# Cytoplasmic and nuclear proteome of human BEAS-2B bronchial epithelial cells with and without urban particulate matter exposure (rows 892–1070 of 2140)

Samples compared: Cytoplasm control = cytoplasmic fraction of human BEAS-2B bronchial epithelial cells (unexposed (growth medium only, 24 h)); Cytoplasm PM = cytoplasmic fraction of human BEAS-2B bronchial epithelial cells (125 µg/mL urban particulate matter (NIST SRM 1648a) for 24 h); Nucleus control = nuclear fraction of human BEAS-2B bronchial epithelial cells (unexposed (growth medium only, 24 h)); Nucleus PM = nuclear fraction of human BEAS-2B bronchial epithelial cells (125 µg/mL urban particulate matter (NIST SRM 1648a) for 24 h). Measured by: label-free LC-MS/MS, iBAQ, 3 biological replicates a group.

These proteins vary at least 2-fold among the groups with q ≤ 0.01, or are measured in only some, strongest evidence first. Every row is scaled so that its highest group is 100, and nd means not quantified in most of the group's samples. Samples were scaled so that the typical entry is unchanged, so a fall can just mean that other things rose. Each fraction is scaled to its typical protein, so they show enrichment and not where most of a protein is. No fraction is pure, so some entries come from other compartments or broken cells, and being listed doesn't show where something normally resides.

• CKAP2 (Cytoskeleton-associated protein 2) [Q8WWK9]  Cytoplasm control = 17, Cytoplasm PM = 17, Nucleus control = 100, Nucleus PM = 32
• HM13 (Signal peptide peptidase) [Q8TCT9]  Cytoplasm control = 87, Cytoplasm PM = 100, Nucleus control = 14, Nucleus PM = 22
• TNFAIP2 (Tumor necrosis factor alpha-induced protein 2) [Q03169]  Cytoplasm control = 27, Cytoplasm PM = 15, Nucleus control = 100, Nucleus PM = 56
• NAGK (N-acetyl-D-glucosamine kinase) [Q9UJ70]  Cytoplasm control = 93, Cytoplasm PM = 100, Nucleus control = nd, Nucleus PM = 15
• CTPS1 (CTP synthase 1) [P17812]  Cytoplasm control = 84, Cytoplasm PM = 100, Nucleus control = 17, Nucleus PM = 37
• AURKA (Aurora kinase A) [O14965]  Cytoplasm control = 12, Cytoplasm PM = nd, Nucleus control = 100, Nucleus PM = 29
• BAX (Apoptosis regulator BAX) [Q07812]  Cytoplasm control = 100, Cytoplasm PM = 89, Nucleus control = 20, Nucleus PM = 13
• PFN2 (Profilin-2) [P35080]  Cytoplasm control = 69, Cytoplasm PM = 100, Nucleus control = 22, Nucleus PM = 21
• CENPE (Centromere-associated protein E) [Q02224]  Cytoplasm control = nd, Cytoplasm PM = nd, Nucleus control = 100, Nucleus PM = 7
• ABCD3 (ATP-binding cassette sub-family D member 3) [P28288]  Cytoplasm control = 31, Cytoplasm PM = 24, Nucleus control = 99, Nucleus PM = 100
• WDHD1 (WD repeat and HMG-box DNA-binding protein 1) [O75717]  Cytoplasm control = 19, Cytoplasm PM = 21, Nucleus control = 92, Nucleus PM = 100
• YARS1 (Tyrosine--tRNA ligase, cytoplasmic) [P54577]  Cytoplasm control = 53, Cytoplasm PM = 100, Nucleus control = 21, Nucleus PM = 46
• ACTR2 (Actin-related protein 2) [P61160]  Cytoplasm control = 29, Cytoplasm PM = 25, Nucleus control = 82, Nucleus PM = 100
• APMAP (Adipocyte plasma membrane-associated protein) [Q9HDC9]  Cytoplasm control = 100, Cytoplasm PM = 95, Nucleus control = 26, Nucleus PM = 28
• RPL38 (Large ribosomal subunit protein eL38) [P63173]  Cytoplasm control = 100, Cytoplasm PM = 74, Nucleus control = 24, Nucleus PM = 15
• GBE1 (1,4-alpha-glucan-branching enzyme) [Q04446]  Cytoplasm control = 68, Cytoplasm PM = 100, Nucleus control = 13, Nucleus PM = 16
• PNKP (Bifunctional polynucleotide phosphatase/kinase) [Q96T60]  Cytoplasm control = 11, Cytoplasm PM = 17, Nucleus control = 69, Nucleus PM = 100
• DENR (Density-regulated protein) [O43583]  Cytoplasm control = 11, Cytoplasm PM = 16, Nucleus control = 100, Nucleus PM = 77
• DDX49 (Probable ATP-dependent RNA helicase DDX49) [Q9Y6V7]  Cytoplasm control = 16, Cytoplasm PM = nd, Nucleus control = 99, Nucleus PM = 100
• SDHA (Succinate dehydrogenase [ubiquinone] flavoprotein subunit, mitochondrial) [P31040]  Cytoplasm control = 100, Cytoplasm PM = 84, Nucleus control = 23, Nucleus PM = 15
• USP14 (Ubiquitin carboxyl-terminal hydrolase 14) [P54578]  Cytoplasm control = 79, Cytoplasm PM = 100, Nucleus control = 18, Nucleus PM = 20
• STXBP1 (Syntaxin-binding protein 1) [P61764]  Cytoplasm control = 20, Cytoplasm PM = 19, Nucleus control = 65, Nucleus PM = 100
• ATP5F1C (ATP synthase F(1) complex subunit gamma, mitochondrial) [P36542]  Cytoplasm control = 100, Cytoplasm PM = 84, Nucleus control = 26, Nucleus PM = 18
• PLK1 (Serine/threonine-protein kinase PLK1) [P53350]  Cytoplasm control = 31, Cytoplasm PM = 12, Nucleus control = 100, Nucleus PM = 77
• MSN (Moesin) [P26038]  Cytoplasm control = 27, Cytoplasm PM = 36, Nucleus control = 100, Nucleus PM = 88
• EXOC5 (Exocyst complex component 5) [O00471]  Cytoplasm control = 13, Cytoplasm PM = 12, Nucleus control = 76, Nucleus PM = 100
• SLC1A5 (Neutral amino acid transporter B(0)) [Q15758]  Cytoplasm control = 57, Cytoplasm PM = 100, Nucleus control = 18, Nucleus PM = 27
• EXOC2 (Exocyst complex component 2) [Q96KP1]  Cytoplasm control = 23, Cytoplasm PM = 16, Nucleus control = 68, Nucleus PM = 100
• PCIF1 (mRNA (2'-O-methyladenosine-N(6)-)-methyltransferase) [Q9H4Z3]  Cytoplasm control = 13, Cytoplasm PM = 13, Nucleus control = 100, Nucleus PM = 60
• USP9X (Ubiquitin carboxyl-terminal hydrolase 9X) [Q93008]  Cytoplasm control = 100, Cytoplasm PM = 88, Nucleus control = 19, Nucleus PM = 27
• DPP3 (Dipeptidyl peptidase 3) [Q9NY33]  Cytoplasm control = 93, Cytoplasm PM = 100, Nucleus control = 10, Nucleus PM = 10
• TIMM50 (Mitochondrial import inner membrane translocase subunit TIM50) [Q3ZCQ8]  Cytoplasm control = 81, Cytoplasm PM = 100, Nucleus control = 12, Nucleus PM = 7
• CAVIN2 (Caveolae-associated protein 2) [O95810]  Cytoplasm control = 23, Cytoplasm PM = 15, Nucleus control = 100, Nucleus PM = 78
• MIA3 (Transport and Golgi organization protein 1 homolog) [Q5JRA6]  Cytoplasm control = 81, Cytoplasm PM = 100, Nucleus control = 8, Nucleus PM = 45
• PPA1 (Inorganic pyrophosphatase) [Q15181]  Cytoplasm control = 73, Cytoplasm PM = 100, Nucleus control = 22, Nucleus PM = 22
• EXOC6B (Exocyst complex component 6B) [Q9Y2D4]  Cytoplasm control = 10, Cytoplasm PM = nd, Nucleus control = 61, Nucleus PM = 100
• SYNE1 (Nesprin-1) [Q8NF91]  Cytoplasm control = 8, Cytoplasm PM = 10, Nucleus control = 68, Nucleus PM = 100
• HSP90AA1 (Heat shock protein HSP 90-alpha) [P07900]  Cytoplasm control = 90, Cytoplasm PM = 100, Nucleus control = 31, Nucleus PM = 34
• RTF2 (Replication termination factor 2) [Q9BY42]  Cytoplasm control = 13, Cytoplasm PM = 17, Nucleus control = 100, Nucleus PM = 82
• NUDCD1 (NudC domain-containing protein 1) [Q96RS6]  Cytoplasm control = 100, Cytoplasm PM = 84, Nucleus control = 15, Nucleus PM = 14
• TTLL12 (Tubulin--tyrosine ligase-like protein 12) [Q14166]  Cytoplasm control = 94, Cytoplasm PM = 100, Nucleus control = 21, Nucleus PM = 13
• CDK4 (Cyclin-dependent kinase 4) [P11802]  Cytoplasm control = 100, Cytoplasm PM = 66, Nucleus control = 13, Nucleus PM = 11
• CRK (Adapter molecule crk) [P46108]  Cytoplasm control = 74, Cytoplasm PM = 100, Nucleus control = 23, Nucleus PM = 19
• CSNK1A1/CSNK1A1L (Casein kinase I isoform alpha) [P48729]  Cytoplasm control = 16, Cytoplasm PM = 16, Nucleus control = 100, Nucleus PM = 85
• FASTKD2 (FAST kinase domain-containing protein 2, mitochondrial) [Q9NYY8]  Cytoplasm control = 23, Cytoplasm PM = 15, Nucleus control = 50, Nucleus PM = 100
• TBCB (Tubulin-folding cofactor B) [Q99426]  Cytoplasm control = 74, Cytoplasm PM = 100, Nucleus control = 17, Nucleus PM = 22
• MACROH2A1 (Core histone macro-H2A.1) [O75367]  Cytoplasm control = nd, Cytoplasm PM = nd, Nucleus control = 15, Nucleus PM = 100
• IARS2 (Isoleucine--tRNA ligase, mitochondrial) [Q9NSE4]  Cytoplasm control = 100, Cytoplasm PM = 95, Nucleus control = nd, Nucleus PM = 16
• SLC4A1AP (Kanadaptin) [Q9BWU0]  Cytoplasm control = 10, Cytoplasm PM = 8, Nucleus control = 74, Nucleus PM = 100
• TXNDC9 (Thioredoxin domain-containing protein 9) [O14530]  Cytoplasm control = 94, Cytoplasm PM = 100, Nucleus control = 23, Nucleus PM = 16
• SLC25A13 (Electrogenic aspartate/glutamate antiporter SLC25A13, mitochondrial) [Q9UJS0]  Cytoplasm control = 100, Cytoplasm PM = 84, Nucleus control = 48, Nucleus PM = 19
• NCOR1 (Nuclear receptor corepressor 1) [O75376]  Cytoplasm control = 22, Cytoplasm PM = 7, Nucleus control = 100, Nucleus PM = 47
• RAB2A (Ras-related protein Rab-2A) [P61019]  Cytoplasm control = 89, Cytoplasm PM = 100, Nucleus control = 13, Nucleus PM = 17
• CLPTM1 (Putative lipid scramblase CLPTM1) [O96005]  Cytoplasm control = 97, Cytoplasm PM = 100, Nucleus control = 17, Nucleus PM = 10
• HLA-A (HLA class I histocompatibility antigen, A alpha chain) [P04439]  Cytoplasm control = 91, Cytoplasm PM = 100, Nucleus control = 25, Nucleus PM = 26
• PITRM1 (Presequence protease, mitochondrial) [Q5JRX3]  Cytoplasm control = 81, Cytoplasm PM = 100, Nucleus control = 13, Nucleus PM = 28
• PHB2 (Prohibitin-2) [Q99623]  Cytoplasm control = 86, Cytoplasm PM = 100, Nucleus control = 25, Nucleus PM = 32
• HYOU1 (Hypoxia up-regulated protein 1) [Q9Y4L1]  Cytoplasm control = 94, Cytoplasm PM = 100, Nucleus control = 27, Nucleus PM = 36
• PCYT2 (Ethanolamine-phosphate cytidylyltransferase) [Q99447]  Cytoplasm control = 100, Cytoplasm PM = 99, Nucleus control = nd, Nucleus PM = 12
• NUP37 (Nucleoporin Nup37) [Q8NFH4]  Cytoplasm control = 13, Cytoplasm PM = 12, Nucleus control = 100, Nucleus PM = 37
• SLC25A10 (Mitochondrial dicarboxylate carrier) [Q9UBX3]  Cytoplasm control = 100, Cytoplasm PM = 74, Nucleus control = 9, Nucleus PM = 15
• IPO5 (Importin-5) [O00410]  Cytoplasm control = 100, Cytoplasm PM = 77, Nucleus control = 28, Nucleus PM = 26
• TRMT1 (tRNA (guanine(26)-N(2))-dimethyltransferase) [Q9NXH9]  Cytoplasm control = 83, Cytoplasm PM = 100, Nucleus control = 14, Nucleus PM = 22
• PPME1 (Protein phosphatase methylesterase 1) [Q9Y570]  Cytoplasm control = 100, Cytoplasm PM = 79, Nucleus control = 17, Nucleus PM = 43
• NXF1 (Nuclear RNA export factor 1) [Q9UBU9]  Cytoplasm control = 20, Cytoplasm PM = 23, Nucleus control = 100, Nucleus PM = 57
• ARHGDIA (Rho GDP-dissociation inhibitor 1) [P52565]  Cytoplasm control = 90, Cytoplasm PM = 100, Nucleus control = 25, Nucleus PM = 28
• VPS35 (Vacuolar protein sorting-associated protein 35) [Q96QK1]  Cytoplasm control = 100, Cytoplasm PM = 100, Nucleus control = 24, Nucleus PM = 28
• TUBB6 (Tubulin beta-6 chain) [Q9BUF5]  Cytoplasm control = 100, Cytoplasm PM = 78, Nucleus control = 45, Nucleus PM = 23
• IDE (Insulin-degrading enzyme) [P14735]  Cytoplasm control = 86, Cytoplasm PM = 100, Nucleus control = 22, Nucleus PM = 19
• ARF1/ARF3 (ADP-ribosylation factor 1) [P84077]  Cytoplasm control = 85, Cytoplasm PM = 100, Nucleus control = 25, Nucleus PM = 35
• TXNDC5 (Thioredoxin domain-containing protein 5) [Q8NBS9]  Cytoplasm control = 83, Cytoplasm PM = 100, Nucleus control = 16, Nucleus PM = 12
• ITGA6 (Integrin alpha-6) [P23229]  Cytoplasm control = 85, Cytoplasm PM = 100, Nucleus control = 20, Nucleus PM = 12
• ASAH1 (Acid ceramidase) [Q13510]  Cytoplasm control = 100, Cytoplasm PM = 60, Nucleus control = nd, Nucleus PM = 12
• ARCN1 (Coatomer subunit delta) [P48444]  Cytoplasm control = 100, Cytoplasm PM = 95, Nucleus control = 27, Nucleus PM = 41
• TMX1 (Thioredoxin-related transmembrane protein 1) [Q9H3N1]  Cytoplasm control = 74, Cytoplasm PM = 100, Nucleus control = 24, Nucleus PM = 29
• NSDHL (Sterol-4-alpha-carboxylate 3-dehydrogenase, decarboxylating) [Q15738]  Cytoplasm control = 95, Cytoplasm PM = 100, Nucleus control = 21, Nucleus PM = 19
• SLC33A1 (Acetyl-coenzyme A transporter 1) [O00400]  Cytoplasm control = 71, Cytoplasm PM = 100, Nucleus control = 14, Nucleus PM = 21
• PTK7 (Inactive tyrosine-protein kinase 7) [Q13308]  Cytoplasm control = 100, Cytoplasm PM = 33, Nucleus control = 8, Nucleus PM = nd
• RNMT (mRNA cap guanine-N(7) methyltransferase) [O43148]  Cytoplasm control = 20, Cytoplasm PM = 19, Nucleus control = 100, Nucleus PM = 79
• ESYT2 (Extended synaptotagmin-2) [A0FGR8]  Cytoplasm control = 98, Cytoplasm PM = 100, Nucleus control = 8, Nucleus PM = 31
• ARPC2 (Actin-related protein 2/3 complex subunit 2) [O15144]  Cytoplasm control = 29, Cytoplasm PM = 31, Nucleus control = 79, Nucleus PM = 100
• DECR1 (2,4-dienoyl-CoA reductase [(3E)-enoyl-CoA-producing], mitochondrial) [Q16698]  Cytoplasm control = 24, Cytoplasm PM = 25, Nucleus control = 99, Nucleus PM = 100
• NEDD4 (E3 ubiquitin-protein ligase NEDD4) [P46934]  Cytoplasm control = 42, Cytoplasm PM = 100, Nucleus control = nd, Nucleus PM = 11
• LLPH (Protein LLP homolog) [Q9BRT6]  Cytoplasm control = nd, Cytoplasm PM = 15, Nucleus control = 100, Nucleus PM = 52
• RAB14 (Ras-related protein Rab-14) [P61106]  Cytoplasm control = 96, Cytoplasm PM = 100, Nucleus control = 13, Nucleus PM = 33
• TMEM237 (Transmembrane protein 237) [Q96Q45]  Cytoplasm control = 34, Cytoplasm PM = 14, Nucleus control = 100, Nucleus PM = 43
• CSNK1D (Casein kinase I isoform delta) [P48730]  Cytoplasm control = 17, Cytoplasm PM = 14, Nucleus control = 100, Nucleus PM = 65
• ASS1 (Argininosuccinate synthase) [P00966]  Cytoplasm control = 81, Cytoplasm PM = 100, Nucleus control = 18, Nucleus PM = 18
• SPTLC2 (Serine palmitoyltransferase 2) [O15270]  Cytoplasm control = 100, Cytoplasm PM = 82, Nucleus control = 12, Nucleus PM = 21
• MRPS9 (Small ribosomal subunit protein uS9m) [P82933]  Cytoplasm control = 83, Cytoplasm PM = 100, Nucleus control = 10, Nucleus PM = 13
• ATP1B1 (Sodium/potassium-transporting ATPase subunit beta-1) [P05026]  Cytoplasm control = 100, Cytoplasm PM = 68, Nucleus control = 16, Nucleus PM = 7
• NAPRT (Nicotinate phosphoribosyltransferase) [Q6XQN6]  Cytoplasm control = 100, Cytoplasm PM = 87, Nucleus control = 8, Nucleus PM = 11
• ACTR3 (Actin-related protein 3) [P61158]  Cytoplasm control = 28, Cytoplasm PM = 30, Nucleus control = 70, Nucleus PM = 100
• NAPA (Alpha-soluble NSF attachment protein) [P54920]  Cytoplasm control = 100, Cytoplasm PM = 74, Nucleus control = 26, Nucleus PM = 36
• RPS5 (Small ribosomal subunit protein uS7) [P46782]  Cytoplasm control = 100, Cytoplasm PM = 97, Nucleus control = 33, Nucleus PM = 23
• PDCD6 (Programmed cell death protein 6) [O75340]  Cytoplasm control = 100, Cytoplasm PM = 73, Nucleus control = 20, Nucleus PM = 58
• PPM1G (Protein phosphatase 1G) [O15355]  Cytoplasm control = 100, Cytoplasm PM = 92, Nucleus control = 22, Nucleus PM = 34
• SNW1 (SNW domain-containing protein 1) [Q13573]  Cytoplasm control = 21, Cytoplasm PM = 15, Nucleus control = 74, Nucleus PM = 100
• HNRNPUL1 (Heterogeneous nuclear ribonucleoprotein U-like protein 1) [Q9BUJ2]  Cytoplasm control = 22, Cytoplasm PM = 17, Nucleus control = 100, Nucleus PM = 57
• EPRS1 (Bifunctional glutamate/proline--tRNA ligase) [P07814]  Cytoplasm control = 84, Cytoplasm PM = 100, Nucleus control = 25, Nucleus PM = 39
• CPNE1 (Copine-1) [Q99829]  Cytoplasm control = 94, Cytoplasm PM = 100, Nucleus control = 24, Nucleus PM = 39
• PSMD3 (26S proteasome non-ATPase regulatory subunit 3) [O43242]  Cytoplasm control = 82, Cytoplasm PM = 100, Nucleus control = 21, Nucleus PM = 23
• COPB1 (Coatomer subunit beta) [P53618]  Cytoplasm control = 100, Cytoplasm PM = 83, Nucleus control = 21, Nucleus PM = 30
• MORF4L2 (Mortality factor 4-like protein 2) [Q15014]  Cytoplasm control = 13, Cytoplasm PM = nd, Nucleus control = 100, Nucleus PM = 36
• ROCK2 (Rho-associated protein kinase 2) [O75116]  Cytoplasm control = 25, Cytoplasm PM = 19, Nucleus control = 63, Nucleus PM = 100
• CDKN2AIPNL (CDKN2AIP N-terminal-like protein) [Q96HQ2]  Cytoplasm control = 7, Cytoplasm PM = 11, Nucleus control = 70, Nucleus PM = 100
• PPP6R3 (Serine/threonine-protein phosphatase 6 regulatory subunit 3) [Q5H9R7]  Cytoplasm control = 100, Cytoplasm PM = 91, Nucleus control = 19, Nucleus PM = 20
• ARFGAP1 (ADP-ribosylation factor GTPase-activating protein 1) [Q8N6T3]  Cytoplasm control = 100, Cytoplasm PM = 98, Nucleus control = 12, Nucleus PM = 31
• LUZP1 (Leucine zipper protein 1) [Q86V48]  Cytoplasm control = 18, Cytoplasm PM = 21, Nucleus control = 100, Nucleus PM = 84
• TFRC (Transferrin receptor protein 1) [P02786]  Cytoplasm control = 94, Cytoplasm PM = 100, Nucleus control = 26, Nucleus PM = 35
• PDCD4 (Programmed cell death protein 4) [Q53EL6]  Cytoplasm control = 100, Cytoplasm PM = 30, Nucleus control = 13, Nucleus PM = 12
• ERGIC1 (Endoplasmic reticulum-Golgi intermediate compartment protein 1) [Q969X5]  Cytoplasm control = 100, Cytoplasm PM = 73, Nucleus control = 19, Nucleus PM = 18
• YKT6 (Synaptobrevin homolog YKT6) [O15498]  Cytoplasm control = 81, Cytoplasm PM = 100, Nucleus control = 13, Nucleus PM = 21
• ROCK1 (Rho-associated protein kinase 1) [Q13464]  Cytoplasm control = 21, Cytoplasm PM = 22, Nucleus control = 74, Nucleus PM = 100
• TBC1D10B (TBC1 domain family member 10B) [Q4KMP7]  Cytoplasm control = 13, Cytoplasm PM = 16, Nucleus control = 100, Nucleus PM = 46
• CHMP2A (Charged multivesicular body protein 2a) [O43633]  Cytoplasm control = 17, Cytoplasm PM = 13, Nucleus control = 100, Nucleus PM = 93
• CROCC (Rootletin) [Q5TZA2]  Cytoplasm control = 23, Cytoplasm PM = 23, Nucleus control = 100, Nucleus PM = 97
• PCID2 (PCI domain-containing protein 2) [Q5JVF3]  Cytoplasm control = 22, Cytoplasm PM = 23, Nucleus control = 100, Nucleus PM = 93
• CHCHD3 (MICOS complex subunit MIC19) [Q9NX63]  Cytoplasm control = 100, Cytoplasm PM = 84, Nucleus control = 8, Nucleus PM = 22
• UCK2 (Uridine-cytidine kinase 2) [Q9BZX2]  Cytoplasm control = 100, Cytoplasm PM = 75, Nucleus control = 11, Nucleus PM = 11
• XPO7 (Exportin-7) [Q9UIA9]  Cytoplasm control = 100, Cytoplasm PM = 62, Nucleus control = 11, Nucleus PM = 24
• TELO2 (Telomere length regulation protein TEL2 homolog) [Q9Y4R8]  Cytoplasm control = 62, Cytoplasm PM = 100, Nucleus control = 16, Nucleus PM = 28
• ADRM1 (Proteasomal ubiquitin receptor ADRM1) [Q16186]  Cytoplasm control = 65, Cytoplasm PM = 100, Nucleus control = 21, Nucleus PM = 17
• CLCC1 (Chloride channel CLIC-like protein 1) [Q96S66]  Cytoplasm control = 38, Cytoplasm PM = 100, Nucleus control = nd, Nucleus PM = 11
• APEX1 (DNA repair nuclease/redox regulator APEX1) [P27695]  Cytoplasm control = 25, Cytoplasm PM = 34, Nucleus control = 100, Nucleus PM = 99
• PTK2B (Protein-tyrosine kinase 2-beta) [Q14289]  Cytoplasm control = 100, Cytoplasm PM = 11, Nucleus control = 21, Nucleus PM = nd
• IMPDH2 (Inosine-5'-monophosphate dehydrogenase 2) [P12268]  Cytoplasm control = 82, Cytoplasm PM = 100, Nucleus control = 27, Nucleus PM = 26
• NAE1 (NEDD8-activating enzyme E1 regulatory subunit) [Q13564]  Cytoplasm control = 68, Cytoplasm PM = 100, Nucleus control = 8, Nucleus PM = nd
• P4HB (Protein disulfide-isomerase) [P07237]  Cytoplasm control = 95, Cytoplasm PM = 100, Nucleus control = 28, Nucleus PM = 39
• STX7 (Syntaxin-7) [O15400]  Cytoplasm control = 100, Cytoplasm PM = 97, Nucleus control = 14, Nucleus PM = 21
• MYH9 (Myosin-9) [P35579]  Cytoplasm control = 38, Cytoplasm PM = 21, Nucleus control = 70, Nucleus PM = 100
• PSMB4 (Proteasome subunit beta type-4) [P28070]  Cytoplasm control = 96, Cytoplasm PM = 100, Nucleus control = 23, Nucleus PM = 24
• CHP1 (Calcineurin B homologous protein 1) [Q99653]  Cytoplasm control = 100, Cytoplasm PM = 91, Nucleus control = 30, Nucleus PM = 21
• CTSB (Cathepsin B) [P07858]  Cytoplasm control = 97, Cytoplasm PM = 100, Nucleus control = 23, Nucleus PM = 27
• SENP6 (Sentrin-specific protease 6) [Q9GZR1]  Cytoplasm control = 100, Cytoplasm PM = nd, Nucleus control = 23, Nucleus PM = 8
• RPS4X (Small ribosomal subunit protein eS4, X isoform) [P62701]  Cytoplasm control = 96, Cytoplasm PM = 100, Nucleus control = 31, Nucleus PM = 18
• COPZ1 (Coatomer subunit zeta-1) [P61923]  Cytoplasm control = 62, Cytoplasm PM = 100, Nucleus control = 20, Nucleus PM = 28
• DSP (Desmoplakin) [P15924]  Cytoplasm control = 18, Cytoplasm PM = 24, Nucleus control = 100, Nucleus PM = 12
• NT5DC1 (5'-nucleotidase domain-containing protein 1) [Q5TFE4]  Cytoplasm control = 100, Cytoplasm PM = 87, Nucleus control = nd, Nucleus PM = 12
• TMED2 (Transmembrane emp24 domain-containing protein 2) [Q15363]  Cytoplasm control = 100, Cytoplasm PM = 99, Nucleus control = 35, Nucleus PM = 12
• RBM12 (RNA-binding protein 12) [Q9NTZ6]  Cytoplasm control = 24, Cytoplasm PM = 29, Nucleus control = 81, Nucleus PM = 100
• IST1 (IST1 homolog) [P53990]  Cytoplasm control = 27, Cytoplasm PM = 23, Nucleus control = 70, Nucleus PM = 100
• SLC38A2 (Sodium-coupled neutral amino acid symporter 2) [Q96QD8]  Cytoplasm control = 100, Cytoplasm PM = 84, Nucleus control = 24, Nucleus PM = 22
• RAB6A (Ras-related protein Rab-6A) [P20340]  Cytoplasm control = 100, Cytoplasm PM = 94, Nucleus control = 27, Nucleus PM = 33
• FADS2 (Acyl-CoA 6-desaturase) [O95864]  Cytoplasm control = 100, Cytoplasm PM = 30, Nucleus control = 22, Nucleus PM = 11
• ANXA11 (Annexin A11) [P50995]  Cytoplasm control = 100, Cytoplasm PM = 90, Nucleus control = 24, Nucleus PM = 33
• REEP5 (Receptor expression-enhancing protein 5) [Q00765]  Cytoplasm control = 100, Cytoplasm PM = 80, Nucleus control = 16, Nucleus PM = nd
• MARK3 (MAP/microtubule affinity-regulating kinase 3) [P27448]  Cytoplasm control = 100, Cytoplasm PM = 10, Nucleus control = 97, Nucleus PM = 88
• VCP (Transitional endoplasmic reticulum ATPase) [P55072]  Cytoplasm control = 96, Cytoplasm PM = 100, Nucleus control = 38, Nucleus PM = 28
• VDAC3 (Non-selective voltage-gated ion channel VDAC3) [Q9Y277]  Cytoplasm control = 100, Cytoplasm PM = 60, Nucleus control = 34, Nucleus PM = 20
• GAPDH (Glyceraldehyde-3-phosphate dehydrogenase) [P04406]  Cytoplasm control = 87, Cytoplasm PM = 100, Nucleus control = 26, Nucleus PM = 43
• NAA50 (N-alpha-acetyltransferase 50) [Q9GZZ1]  Cytoplasm control = 100, Cytoplasm PM = 77, Nucleus control = 20, Nucleus PM = 18
• PPIA (Peptidyl-prolyl cis-trans isomerase A) [P62937]  Cytoplasm control = 79, Cytoplasm PM = 100, Nucleus control = 14, Nucleus PM = 20
• SUPT6H (Transcription elongation factor SPT6) [Q7KZ85]  Cytoplasm control = 19, Cytoplasm PM = 20, Nucleus control = 58, Nucleus PM = 100
• RAB5C (Ras-related protein Rab-5C) [P51148]  Cytoplasm control = 100, Cytoplasm PM = 94, Nucleus control = 25, Nucleus PM = 37
• SF3A2 (Splicing factor 3A subunit 2) [Q15428]  Cytoplasm control = 12, Cytoplasm PM = 8, Nucleus control = 12, Nucleus PM = 100
• RPS18 (Small ribosomal subunit protein uS13) [P62269]  Cytoplasm control = 89, Cytoplasm PM = 100, Nucleus control = 20, Nucleus PM = 22
• MCM3 (DNA replication licensing factor MCM3) [P25205]  Cytoplasm control = 27, Cytoplasm PM = 29, Nucleus control = 100, Nucleus PM = 61
• LARP7 (La-related protein 7) [Q4G0J3]  Cytoplasm control = 20, Cytoplasm PM = 23, Nucleus control = 100, Nucleus PM = 88
• DNAJB11 (DnaJ homolog subfamily B member 11) [Q9UBS4]  Cytoplasm control = 26, Cytoplasm PM = 34, Nucleus control = 100, Nucleus PM = 69
• TXNL1 (Thioredoxin-like protein 1) [O43396]  Cytoplasm control = 88, Cytoplasm PM = 100, Nucleus control = 20, Nucleus PM = 13
• TAF15 (TATA-binding protein-associated factor 2N) [Q92804]  Cytoplasm control = nd, Cytoplasm PM = 19, Nucleus control = 69, Nucleus PM = 100
• UAP1L1 (UDP-N-acetylhexosamine pyrophosphorylase-like protein 1) [Q3KQV9]  Cytoplasm control = 68, Cytoplasm PM = 100, Nucleus control = nd, Nucleus PM = 12
• TAP1 (Antigen peptide transporter 1) [Q03518]  Cytoplasm control = 77, Cytoplasm PM = 100, Nucleus control = 9, Nucleus PM = nd
• HSP90AB1 (Heat shock protein HSP 90-beta) [P08238]  Cytoplasm control = 89, Cytoplasm PM = 100, Nucleus control = 32, Nucleus PM = 36
• PFKM (ATP-dependent 6-phosphofructokinase, muscle type) [P08237]  Cytoplasm control = 93, Cytoplasm PM = 100, Nucleus control = 20, Nucleus PM = 22
• VDAC2 (Non-selective voltage-gated ion channel VDAC2) [P45880]  Cytoplasm control = 99, Cytoplasm PM = 100, Nucleus control = 31, Nucleus PM = 12
• SUPV3L1 (ATP-dependent RNA helicase SUPV3L1, mitochondrial) [Q8IYB8]  Cytoplasm control = 7, Cytoplasm PM = nd, Nucleus control = 33, Nucleus PM = 100
• PSMC3 (26S proteasome regulatory subunit 6A) [P17980]  Cytoplasm control = 81, Cytoplasm PM = 100, Nucleus control = 27, Nucleus PM = 22
• WASF2 (Actin-binding protein WASF2) [Q9Y6W5]  Cytoplasm control = 24, Cytoplasm PM = 25, Nucleus control = 100, Nucleus PM = 99
• RAB1B (Ras-related protein Rab-1B) [Q9H0U4]  Cytoplasm control = 100, Cytoplasm PM = 98, Nucleus control = 25, Nucleus PM = 25
• KNTC1 (Kinetochore-associated protein 1) [P50748]  Cytoplasm control = 96, Cytoplasm PM = 100, Nucleus control = nd, Nucleus PM = 13
• TAGLN2 (Transgelin-2) [P37802]  Cytoplasm control = 81, Cytoplasm PM = 100, Nucleus control = 14, Nucleus PM = 20
• VPS29 (Vacuolar protein sorting-associated protein 29) [Q9UBQ0]  Cytoplasm control = 71, Cytoplasm PM = 100, Nucleus control = nd, Nucleus PM = 18
• ATP5F1B (ATP synthase F(1) complex subunit beta, mitochondrial) [P06576]  Cytoplasm control = 100, Cytoplasm PM = 97, Nucleus control = 30, Nucleus PM = 32
• FAU (Ubiquitin-like FUBI-ribosomal protein eS30 fusion protein) [P62861]  Cytoplasm control = 100, Cytoplasm PM = 100, Nucleus control = 25, Nucleus PM = nd
• PATL1 (Protein PAT1 homolog 1) [Q86TB9]  Cytoplasm control = 12, Cytoplasm PM = 21, Nucleus control = 100, Nucleus PM = 55
• COPB2 (Coatomer subunit beta') [P35606]  Cytoplasm control = 100, Cytoplasm PM = 99, Nucleus control = 29, Nucleus PM = 47
• HAT1 (Histone acetyltransferase type B catalytic subunit) [O14929]  Cytoplasm control = 100, Cytoplasm PM = 88, Nucleus control = 29, Nucleus PM = 25